# Time course of mouse fetal liver lipids after maternal intratracheal LPS or vehicle (positive-mode lipidomics)

On gestation day 17, pregnant C57BL/6JRj mice were given either bacterial lipopolysaccharide (LPS) or water into the trachea. LPS triggers acute lung inflammation through the TLR4 receptor. At 2, 5, 12 and 24 h, the liver of one female fetus per litter was collected, and lipids were measured by reversed-phase ion-mobility LC-MS in positive mode.

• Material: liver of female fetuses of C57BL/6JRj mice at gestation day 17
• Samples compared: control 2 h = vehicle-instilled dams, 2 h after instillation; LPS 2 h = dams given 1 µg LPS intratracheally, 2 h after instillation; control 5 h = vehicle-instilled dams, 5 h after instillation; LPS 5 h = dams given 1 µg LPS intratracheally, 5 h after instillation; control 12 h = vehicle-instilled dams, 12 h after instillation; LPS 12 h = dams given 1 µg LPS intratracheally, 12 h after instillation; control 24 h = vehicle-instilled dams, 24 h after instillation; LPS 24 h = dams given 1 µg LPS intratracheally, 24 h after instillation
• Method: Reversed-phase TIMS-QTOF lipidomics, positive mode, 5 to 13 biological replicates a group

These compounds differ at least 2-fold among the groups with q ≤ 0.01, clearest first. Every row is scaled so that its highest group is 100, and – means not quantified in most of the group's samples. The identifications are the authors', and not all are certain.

Name,control 2 h,LPS 2 h,control 5 h,LPS 5 h,control 12 h,LPS 12 h,control 24 h,LPS 24 h
TG 18:3_22:6_22:6,40,31,33,46,25,100,12,41
TG 16:1_22:6_22:6,54,49,52,72,37,100,17,49
TG 14:1_22:6_22:6,38,33,40,64,30,100,18,37
TG 18:2_20:4_22:6,50,46,46,52,39,100,20,57
TG 20:4_22:6_22:6,54,41,44,47,39,100,19,56
TG 16:1_18:2_18:2,85,80,87,90,89,98,5,100
TG 16:2_22:6_22:6,35,31,36,57,29,100,21,48
TG 22:6_22:6_22:6,43,33,42,47,38,100,18,52
TG 18:1_22:6_22:6,60,52,54,74,42,100,22,53
TG 17:1_18:2_22:6,62,50,50,67,43,100,26,64
TG 18:2_18:3_22:6,50,47,50,65,39,100,26,54
TG 16:1_18:2_22:6,63,53,56,76,47,100,31,68
TG 18:2_22:6_24:6,69,59,60,68,45,100,25,59
TG 12:0_18:2_22:6,51,42,51,56,41,100,33,62
TG 14:0_18:2_22:6,64,60,64,72,53,100,40,65
PC 38:8,55,48,48,100,42,72,51,56
TG 18:2_18:2_22:6,76,64,62,78,56,100,36,86
TG 15:0_22:6_22:6,59,42,59,55,53,100,35,78
CAR 14:1,43,45,41,78,35,100,53,71
CAR 16:2,38,36,30,62,28,100,39,74
CAR 20:0,58,42,59,49,68,82,88,100
DG 16:0_22:6,51,39,71,60,100,70,85,88
CAR 18:1;O,49,48,47,72,50,93,75,100
TG 22:5_22:6_22:6,66,65,64,57,63,100,39,67
DG 18:0_22:6,64,48,78,68,100,86,92,98
Cer 21:1;O2/23:0,79,32,58,77,68,69,86,100
Cer 18:0;O2/24:0,68,52,58,48,71,57,63,100
SM 40:1;O3,54,55,57,48,60,57,72,100
TG 14:0_16:1_16:1,49,56,69,66,81,57,100,60

The lipids that vary are mostly triglycerides carrying one or more 22:6 chains, and they are highest in fetuses of LPS-treated dams at 12 h. This fits increased storage of long-chain polyunsaturated fatty acids in fetal liver after maternal inflammation. Several of these triglycerides are also low in 24 h controls, so part of the pattern reflects variation between control groups as well as treatment.